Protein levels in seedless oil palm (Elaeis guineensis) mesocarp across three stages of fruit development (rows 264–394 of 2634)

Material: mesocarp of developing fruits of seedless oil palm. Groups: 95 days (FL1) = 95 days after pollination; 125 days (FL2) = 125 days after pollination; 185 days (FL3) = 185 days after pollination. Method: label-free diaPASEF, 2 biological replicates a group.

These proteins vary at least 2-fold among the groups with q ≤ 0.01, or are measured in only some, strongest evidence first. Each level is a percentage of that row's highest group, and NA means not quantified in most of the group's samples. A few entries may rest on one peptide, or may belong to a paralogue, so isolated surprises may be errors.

XP_010915778.1 late embryogenesis abundant protein Lea14-A (ncbi_105040787): 95 days (FL1) = 100, 125 days (FL2) = 17, 185 days (FL3) = 13; XP_010921235.1 uncharacterized protein LOC105044875 (ncbi_105044875): 95 days (FL1) = 87, 125 days (FL2) = 100, 185 days (FL3) = 15; XP_010931015.1 LOW QUALITY PROTEIN: carotenoid 9,10(9',10')-cleavage dioxygenase (ncbi_105052030): 95 days (FL1) = 14, 125 days (FL2) = 28, 185 days (FL3) = 100; XP_010929546.1 acetyl-coenzyme A synthetase, chloroplastic/glyoxysomal isoform X1 (ncbi_105050999): 95 days (FL1) = 17, 125 days (FL2) = 37, 185 days (FL3) = 100; XP_010932997.1 bifunctional epoxide hydrolase 2 (ncbi_105053506): 95 days (FL1) = 14, 125 days (FL2) = 25, 185 days (FL3) = 100; XP_010908922.1 protein CDI (ncbi_105035172): 95 days (FL1) = 25, 125 days (FL2) = 14, 185 days (FL3) = 100; XP_010916028.1 uncharacterized protein LOC105040958 (ncbi_105040958): 95 days (FL1) = 100, 125 days (FL2) = 41, 185 days (FL3) = 10; XP_029123361.1 oxalate--CoA ligase isoform X1 (ncbi_105054837): 95 days (FL1) = 15, 125 days (FL2) = 25, 185 days (FL3) = 100; XP_010943770.1 uncharacterized protein LOC105061429 (ncbi_105061429): 95 days (FL1) = 100, 125 days (FL2) = 33, 185 days (FL3) = 14; XP_010931228.1 tropinone reductase homolog At5g06060 (ncbi_105052187): 95 days (FL1) = 100, 125 days (FL2) = 70, 185 days (FL3) = 15; XP_010941294.1 glycine-rich protein 2 (ncbi_105059621): 95 days (FL1) = 100, 125 days (FL2) = 71, 185 days (FL3) = 9; XP_010925290.1 18.1 kDa class I heat shock protein (ncbi_105047872): 95 days (FL1) = 100, 125 days (FL2) = 47, 185 days (FL3) = 15; XP_010940458.1 fructose-bisphosphate aldolase 1, cytoplasmic (ncbi_105059022): 95 days (FL1) = 100, 125 days (FL2) = 64, 185 days (FL3) = 14; XP_010914791.1 guanosine deaminase isoform X1 (ncbi_105040109): 95 days (FL1) = 14, 125 days (FL2) = 66, 185 days (FL3) = 100; XP_010915981.1 3-oxoacyl-[acyl-carrier-protein] synthase I, chloroplastic (ncbi_105040922): 95 days (FL1) = NA, 125 days (FL2) = 12, 185 days (FL3) = 100; XP_029116410.1 isoamylase 3, chloroplastic isoform X1 (ncbi_109504815): 95 days (FL1) = NA, 125 days (FL2) = 12, 185 days (FL3) = 100; XP_010915540.1 probable 2-oxoglutarate-dependent dioxygenase AOP1 (ncbi_105040605): 95 days (FL1) = 87, 125 days (FL2) = 100, 185 days (FL3) = 15; XP_029123019.1 photosystem I reaction center subunit IV A, chloroplastic-like (ncbi_105053650): 95 days (FL1) = 100, 125 days (FL2) = 16, 185 days (FL3) = 65; XP_010924183.1 LOW QUALITY PROTEIN: uncharacterized protein LOC105047086 (ncbi_105047086): 95 days (FL1) = 15, 125 days (FL2) = 33, 185 days (FL3) = 100; XP_010932330.1 pectinesterase (ncbi_105053029): 95 days (FL1) = NA, 125 days (FL2) = 13, 185 days (FL3) = 100; XP_010924916.1 RNA polymerase II transcriptional coactivator KELP (ncbi_105047617): 95 days (FL1) = 100, 125 days (FL2) = 45, 185 days (FL3) = 16; XP_010931237.1 tropinone reductase homolog At5g06060-like (ncbi_105052200): 95 days (FL1) = 100, 125 days (FL2) = 70, 185 days (FL3) = 15; XP_010936092.1 uncharacterized protein LOC105055798 isoform X1 (ncbi_105055798): 95 days (FL1) = 12, 125 days (FL2) = 57, 185 days (FL3) = 100; XP_010939394.1 uncharacterized protein LOC105058225 (ncbi_105058225): 95 days (FL1) = 16, 125 days (FL2) = 24, 185 days (FL3) = 100; XP_019706462.1 uncharacterized protein DDB_G0271670 isoform X1 (ncbi_105046383): 95 days (FL1) = 100, 125 days (FL2) = 15, 185 days (FL3) = 44; XP_010916035.1 trans-resveratrol di-O-methyltransferase (ncbi_105040967): 95 days (FL1) = 16, 125 days (FL2) = 65, 185 days (FL3) = 100; XP_010920822.1 glutamate--cysteine ligase, chloroplastic isoform X1 (ncbi_105044585): 95 days (FL1) = 14, 125 days (FL2) = 22, 185 days (FL3) = 100.
XP_010928334.1 E3 ubiquitin-protein ligase KEG (ncbi_105050135): 95 days (FL1) = NA, 125 days (FL2) = 12, 185 days (FL3) = 100; XP_010933188.1 thaumatin-like protein 1b (ncbi_105053635): 95 days (FL1) = 11, 125 days (FL2) = 67, 185 days (FL3) = 100; XP_029122610.1 tropinone reductase homolog At5g06060 isoform X1 (ncbi_105052189): 95 days (FL1) = 100, 125 days (FL2) = 81, 185 days (FL3) = 16; XP_010921920.1 protein EARLY RESPONSIVE TO DEHYDRATION 15 (ncbi_105045363): 95 days (FL1) = 100, 125 days (FL2) = 40, 185 days (FL3) = 13; XP_019701402.1 UDP-glycosyltransferase TURAN isoform X1 (ncbi_105060664): 95 days (FL1) = 15, 125 days (FL2) = 22, 185 days (FL3) = 100; XP_010907802.1 uricase (ncbi_105034366): 95 days (FL1) = NA, 125 days (FL2) = 14, 185 days (FL3) = 100; XP_010932377.1 3-oxoacyl-[acyl-carrier-protein] synthase I, chloroplastic (ncbi_105053059): 95 days (FL1) = 16, 125 days (FL2) = 29, 185 days (FL3) = 100; XP_010917421.1 17.4 kDa class III heat shock protein (ncbi_105042017): 95 days (FL1) = 100, 125 days (FL2) = 45, 185 days (FL3) = 12; XP_029123355.1 acetyl-coenzyme A carboxylase carboxyl transferase subunit alpha, chloroplastic (ncbi_105054827): 95 days (FL1) = 18, 125 days (FL2) = 49, 185 days (FL3) = 100; XP_010921510.1 universal stress protein A-like protein (ncbi_105045049): 95 days (FL1) = 100, 125 days (FL2) = 31, 185 days (FL3) = 12; XP_010909673.1 E3 ubiquitin-protein ligase ORTHRUS 2 (ncbi_105035708): 95 days (FL1) = 18, 125 days (FL2) = 58, 185 days (FL3) = 100; XP_010930184.1 biotin synthase, mitochondrial (ncbi_105051431): 95 days (FL1) = 15, 125 days (FL2) = 100, 185 days (FL3) = 54; XP_010934252.1 protein YLS3 (ncbi_105054444): 95 days (FL1) = 100, 125 days (FL2) = 58, 185 days (FL3) = 14; XP_010924487.1 inorganic pyrophosphatase 2 (ncbi_105047311): 95 days (FL1) = 15, 125 days (FL2) = 23, 185 days (FL3) = 100; XP_010942712.2 60 kDa jasmonate-induced protein (ncbi_105060625): 95 days (FL1) = 100, 125 days (FL2) = 85, 185 days (FL3) = 18; XP_010919026.1 peroxidase 5 (ncbi_105043250): 95 days (FL1) = 100, 125 days (FL2) = 40, 185 days (FL3) = 18; XP_010921872.1 eukaryotic peptide chain release factor subunit 1-3 (ncbi_105045330): 95 days (FL1) = 16, 125 days (FL2) = 37, 185 days (FL3) = 100; XP_010939955.1 uncharacterized protein LOC105058655 (ncbi_105058655): 95 days (FL1) = 100, 125 days (FL2) = 29, 185 days (FL3) = 15; XP_010927262.1 7-deoxyloganetin glucosyltransferase (ncbi_105049338): 95 days (FL1) = 100, 125 days (FL2) = 79, 185 days (FL3) = 16; XP_010930304.1 outer envelope pore protein 37, chloroplastic isoform X1 (ncbi_105051517): 95 days (FL1) = 16, 125 days (FL2) = 28, 185 days (FL3) = 100; XP_010910613.2 beta-galactosidase (ncbi_105036555): 95 days (FL1) = NA, 125 days (FL2) = 12, 185 days (FL3) = 100; XP_019704876.1 uncharacterized protein LOC109505671 isoform X1 (ncbi_109505671): 95 days (FL1) = 16, 125 days (FL2) = 16, 185 days (FL3) = 100; XP_010915206.1 (S)-coclaurine N-methyltransferase (ncbi_105040399): 95 days (FL1) = 16, 125 days (FL2) = 32, 185 days (FL3) = 100; XP_019706271.1 probable mediator of RNA polymerase II transcription subunit 37c (ncbi_105044427): 95 days (FL1) = 17, 125 days (FL2) = 31, 185 days (FL3) = 100; XP_010919191.1 glutathione S-transferase U17 (ncbi_105043368): 95 days (FL1) = 19, 125 days (FL2) = 13, 185 days (FL3) = 100; XP_010918531.1 salutaridine reductase, partial (ncbi_105042877): 95 days (FL1) = 100, 125 days (FL2) = 62, 185 days (FL3) = 16; XP_010932751.1 probable WRKY transcription factor 43 (ncbi_105053348): 95 days (FL1) = 100, 125 days (FL2) = 14, 185 days (FL3) = NA.
XP_010936368.1 nodulin-related protein 1 (ncbi_105056005): 95 days (FL1) = 100, 125 days (FL2) = 29, 185 days (FL3) = 17; XP_010923159.1 18.1 kDa class I heat shock protein (ncbi_105046300): 95 days (FL1) = 94, 125 days (FL2) = 100, 185 days (FL3) = 18; XP_019707279.2 cycloartenol Synthase-like (ncbi_105049266): 95 days (FL1) = NA, 125 days (FL2) = 11, 185 days (FL3) = 100; XP_029121955.1 CBS domain-containing protein CBSX1, chloroplastic isoform X1 (ncbi_105050145): 95 days (FL1) = 19, 125 days (FL2) = 24, 185 days (FL3) = 100; XP_019703151.1 small EDRK-rich factor 2 (ncbi_105036313): 95 days (FL1) = 100, 125 days (FL2) = 45, 185 days (FL3) = 16; XP_010912576.1 dihydrolipoyllysine-residue acetyltransferase component 5 of pyruvate dehydrogenase complex, chloroplastic (ncbi_105038468): 95 days (FL1) = 18, 125 days (FL2) = 75, 185 days (FL3) = 100; XP_010917954.1 methyl-CpG-binding domain-containing protein 11 (ncbi_105042436): 95 days (FL1) = 100, 125 days (FL2) = 43, 185 days (FL3) = 17; XP_010911772.1 glutathione S-transferase U17 (ncbi_105037855): 95 days (FL1) = 100, 125 days (FL2) = 44, 185 days (FL3) = 17; XP_010925848.1 rhomboid-like protein 11, chloroplastic isoform X1 (ncbi_105048283): 95 days (FL1) = 16, 125 days (FL2) = 37, 185 days (FL3) = 100; XP_010911487.2 putative receptor protein kinase ZmPK1 (ncbi_105037531): 95 days (FL1) = 96, 125 days (FL2) = 100, 185 days (FL3) = 19; XP_029118287.1 cytochrome P450 71A1 isoform X2 (ncbi_105037358): 95 days (FL1) = NA, 125 days (FL2) = 16, 185 days (FL3) = 100; XP_010942591.1 lycopene beta cyclase, chloroplastic/chromoplastic (ncbi_105060532): 95 days (FL1) = 12, 125 days (FL2) = 13, 185 days (FL3) = 100; XP_010913179.1 uncharacterized protein LOC105038944 (ncbi_105038944): 95 days (FL1) = 17, 125 days (FL2) = 28, 185 days (FL3) = 100; XP_010933068.1 protein TIC 20-II, chloroplastic (ncbi_105053557): 95 days (FL1) = 24, 125 days (FL2) = 17, 185 days (FL3) = 100; XP_019701280.1 protein ACTIVITY OF BC1 COMPLEX KINASE 7, chloroplastic-like (ncbi_105060311): 95 days (FL1) = NA, 125 days (FL2) = 11, 185 days (FL3) = 100; XP_010907624.1 coronatine-insensitive protein homolog 1b (ncbi_105034251): 95 days (FL1) = 17, 125 days (FL2) = 36, 185 days (FL3) = 100; XP_010917538.1 ABC transporter I family member 11, chloroplastic isoform X1 (ncbi_105042135): 95 days (FL1) = 14, 125 days (FL2) = 36, 185 days (FL3) = 100; XP_010941128.1 uncharacterized protein LOC105059506 (ncbi_105059506): 95 days (FL1) = 18, 125 days (FL2) = 100, 185 days (FL3) = 40; XP_010907961.1 methyl-CpG-binding domain-containing protein 11 (ncbi_105034477): 95 days (FL1) = 100, 125 days (FL2) = 49, 185 days (FL3) = 19; XP_010932305.1 probable thimet oligopeptidase isoform X1 (ncbi_105053005): 95 days (FL1) = NA, 125 days (FL2) = 15, 185 days (FL3) = 100; XP_010936646.1 peroxidase 72 (ncbi_105056224): 95 days (FL1) = 19, 125 days (FL2) = 35, 185 days (FL3) = 100; XP_010940537.1 uncharacterized protein LOC105059073 (ncbi_105059073): 95 days (FL1) = 45, 125 days (FL2) = 16, 185 days (FL3) = 100; XP_010928138.1 fasciclin-like arabinogalactan protein 1 (ncbi_105049998): 95 days (FL1) = 18, 125 days (FL2) = 13, 185 days (FL3) = 100; XP_010917924.1 protein WVD2-like 4 (ncbi_105042421): 95 days (FL1) = 100, 125 days (FL2) = 37, 185 days (FL3) = 15; XP_010928835.1 rhodanese-like domain-containing protein 9, chloroplastic (ncbi_105050487): 95 days (FL1) = 73, 125 days (FL2) = 100, 185 days (FL3) = 18; XP_010942093.1 chorismate mutase 2 isoform X1 (ncbi_105060182): 95 days (FL1) = 79, 125 days (FL2) = 100, 185 days (FL3) = 14; XP_010923950.1 pectinesterase (ncbi_105046902): 95 days (FL1) = NA, 125 days (FL2) = 13, 185 days (FL3) = 100.
XP_010915763.1 ultraviolet-B receptor UVR8 isoform X1 (ncbi_105040773): 95 days (FL1) = 17, 125 days (FL2) = 36, 185 days (FL3) = 100; XP_029119188.1 cilia- and flagella-associated protein 251 isoform X2 (ncbi_105041023): 95 days (FL1) = 100, 125 days (FL2) = 70, 185 days (FL3) = 18; XP_010937407.2 chitinase 2-like (ncbi_105056790): 95 days (FL1) = NA, 125 days (FL2) = 16, 185 days (FL3) = 100; XP_010915999.1 elongation factor G, mitochondrial (ncbi_105040936): 95 days (FL1) = 17, 125 days (FL2) = 100, 185 days (FL3) = 85; XP_010911666.1 pectin acetylesterase 8 (ncbi_105037734): 95 days (FL1) = 67, 125 days (FL2) = 17, 185 days (FL3) = 100; YP_006073090.1 ATP synthase CF0 subunit I (ncbi_12079378): 95 days (FL1) = 97, 125 days (FL2) = 100, 185 days (FL3) = 17; XP_010919028.1 nascent polypeptide-associated complex subunit alpha-like protein 4 (ncbi_105043252): 95 days (FL1) = 100, 125 days (FL2) = 27, 185 days (FL3) = 13; XP_010918244.1 catalase isozyme 1 (ncbi_105042655): 95 days (FL1) = 15, 125 days (FL2) = 77, 185 days (FL3) = 100; XP_010917037.1 ATP-dependent 6-phosphofructokinase 5, chloroplastic (ncbi_105041727): 95 days (FL1) = 19, 125 days (FL2) = 84, 185 days (FL3) = 100; XP_010906354.2 LOW QUALITY PROTEIN: protein YABBY 2 (ncbi_105033314): 95 days (FL1) = 60, 125 days (FL2) = 100, 185 days (FL3) = 17; XP_010913985.1 putative 4-hydroxy-4-methyl-2-oxoglutarate aldolase 3 (ncbi_105039513): 95 days (FL1) = 100, 125 days (FL2) = 44, 185 days (FL3) = 19; XP_010910123.1 uncharacterized protein LOC105036081 (ncbi_105036081): 95 days (FL1) = 100, 125 days (FL2) = 18, 185 days (FL3) = 76; XP_010907984.1 methyl-CpG-binding domain-containing protein 11 isoform X1 (ncbi_105034492): 95 days (FL1) = 100, 125 days (FL2) = 39, 185 days (FL3) = 19; XP_010938343.1 pathogenesis-related protein 1 (ncbi_105057436): 95 days (FL1) = 15, 125 days (FL2) = NA, 185 days (FL3) = 100; XP_010938680.1 4-alpha-glucanotransferase DPE2 (ncbi_105057692): 95 days (FL1) = NA, 125 days (FL2) = 15, 185 days (FL3) = 100; XP_010920978.1 protein IN2-1 homolog B (ncbi_105044685): 95 days (FL1) = 100, 125 days (FL2) = 35, 185 days (FL3) = 20; XP_010938009.1 expansin-A2 (ncbi_105057201): 95 days (FL1) = 17, 125 days (FL2) = 20, 185 days (FL3) = 100; XP_010917510.1 dihydropyrimidine dehydrogenase (NADP(+)), chloroplastic (ncbi_105042108): 95 days (FL1) = 19, 125 days (FL2) = 44, 185 days (FL3) = 100; XP_010921802.1 glutathione S-transferase 3 (ncbi_105045274): 95 days (FL1) = 79, 125 days (FL2) = 100, 185 days (FL3) = 16; XP_029121345.1 LOW QUALITY PROTEIN: BURP domain-containing protein 3 (ncbi_105048275): 95 days (FL1) = 100, 125 days (FL2) = 17, 185 days (FL3) = NA; XP_010934733.1 remorin (ncbi_105054828): 95 days (FL1) = 100, 125 days (FL2) = 86, 185 days (FL3) = 20; XP_010936237.1 tubulin alpha chain (ncbi_105055911): 95 days (FL1) = 30, 125 days (FL2) = 100, 185 days (FL3) = 8; XP_010931570.1 probable glycerol-3-phosphate dehydrogenase (ncbi_105052453): 95 days (FL1) = 12, 125 days (FL2) = 37, 185 days (FL3) = 100; XP_010911317.1 uncharacterized protein LOC105037336 (ncbi_105037336): 95 days (FL1) = 100, 125 days (FL2) = 52, 185 days (FL3) = 20; XP_010940791.1 bark storage protein A isoform X1 (ncbi_105059258): 95 days (FL1) = 100, 125 days (FL2) = 18, 185 days (FL3) = 14; XP_010909300.2 protein RALF-like 33 (ncbi_105035442): 95 days (FL1) = 100, 125 days (FL2) = 35, 185 days (FL3) = 14; XP_010916701.1 uncharacterized protein LOC105041426 (ncbi_105041426): 95 days (FL1) = 70, 125 days (FL2) = 100, 185 days (FL3) = 18.
XP_010936690.1 uncharacterized protein LOC105056252 (ncbi_105056252): 95 days (FL1) = 100, 125 days (FL2) = 70, 185 days (FL3) = 18; XP_010917713.1 uncharacterized protein LOC105042275 (ncbi_105042275): 95 days (FL1) = 15, 125 days (FL2) = NA, 185 days (FL3) = 100; XP_010910722.1 auxin-binding protein ABP20 (ncbi_105036672): 95 days (FL1) = 84, 125 days (FL2) = 100, 185 days (FL3) = 17; XP_010904920.1 probable mitochondrial saccharopine dehydrogenase-like oxidoreductase At5g39410 (ncbi_105032237): 95 days (FL1) = 17, 125 days (FL2) = 26, 185 days (FL3) = 100; XP_010916164.2 cytosolic sulfotransferase 12 isoform X1 (ncbi_105041070): 95 days (FL1) = 20, 125 days (FL2) = 11, 185 days (FL3) = 100; XP_010913139.1 uncharacterized protein LOC105038918 isoform X1 (ncbi_105038918): 95 days (FL1) = 92, 125 days (FL2) = 100, 185 days (FL3) = 14; XP_010919863.2 pyruvate kinase isozyme G, chloroplastic (ncbi_105043843): 95 days (FL1) = 18, 125 days (FL2) = 29, 185 days (FL3) = 100; XP_010911341.1 thioredoxin-like fold domain-containing protein MRL7L homolog, chloroplastic isoform X1 (ncbi_105037367): 95 days (FL1) = NA, 125 days (FL2) = 100, 185 days (FL3) = 18; XP_010906067.1 cycloartenol synthase (ncbi_105033111): 95 days (FL1) = NA, 125 days (FL2) = 13, 185 days (FL3) = 100; XP_010918574.1 uncharacterized protein LOC105042906 (ncbi_105042906): 95 days (FL1) = 100, 125 days (FL2) = 33, 185 days (FL3) = 17; XP_010940465.1 FT-interacting protein 7 (ncbi_105059032): 95 days (FL1) = 18, 125 days (FL2) = 23, 185 days (FL3) = 100; XP_010917572.1 protein YLS3 (ncbi_105042161): 95 days (FL1) = 100, 125 days (FL2) = 56, 185 days (FL3) = 18; XP_010923409.1 cycloartenol-C-24-methyltransferase 1 (ncbi_105046511): 95 days (FL1) = NA, 125 days (FL2) = 16, 185 days (FL3) = 100; XP_010930946.2 cationic peroxidase SPC4 (ncbi_105051976): 95 days (FL1) = 25, 125 days (FL2) = 17, 185 days (FL3) = 100; XP_010917789.1 homocysteine S-methyltransferase 2 (ncbi_105042323): 95 days (FL1) = 16, 125 days (FL2) = 14, 185 days (FL3) = 100; XP_019706731.1 uncharacterized protein LOC105046768 isoform X1 (ncbi_105046768): 95 days (FL1) = 100, 125 days (FL2) = 85, 185 days (FL3) = 15; XP_010936902.1 outer envelope pore protein 24A, chloroplastic (ncbi_105056409): 95 days (FL1) = 21, 125 days (FL2) = 36, 185 days (FL3) = 100; AEQ94100.1 putative plastid ACP synthase, partial (ncbi_105057703): 95 days (FL1) = 21, 125 days (FL2) = 68, 185 days (FL3) = 100; XP_010906334.1 bifunctional dihydroflavonol 4-reductase/flavanone 4-reductase (ncbi_105033295): 95 days (FL1) = NA, 125 days (FL2) = 9, 185 days (FL3) = 100; XP_010922580.1 pyruvate decarboxylase 2 (ncbi_105045855): 95 days (FL1) = 18, 125 days (FL2) = 19, 185 days (FL3) = 100; XP_010908239.1 eukaryotic translation initiation factor 5A-2 (ncbi_105034691): 95 days (FL1) = 100, 125 days (FL2) = 14, 185 days (FL3) = NA; XP_010910997.1 LOW QUALITY PROTEIN: threonine synthase, chloroplastic-like (ncbi_105036983): 95 days (FL1) = 17, 125 days (FL2) = 20, 185 days (FL3) = 100; XP_010934792.1 uncharacterized protein LOC105054863 (ncbi_105054863): 95 days (FL1) = 100, 125 days (FL2) = 72, 185 days (FL3) = 20.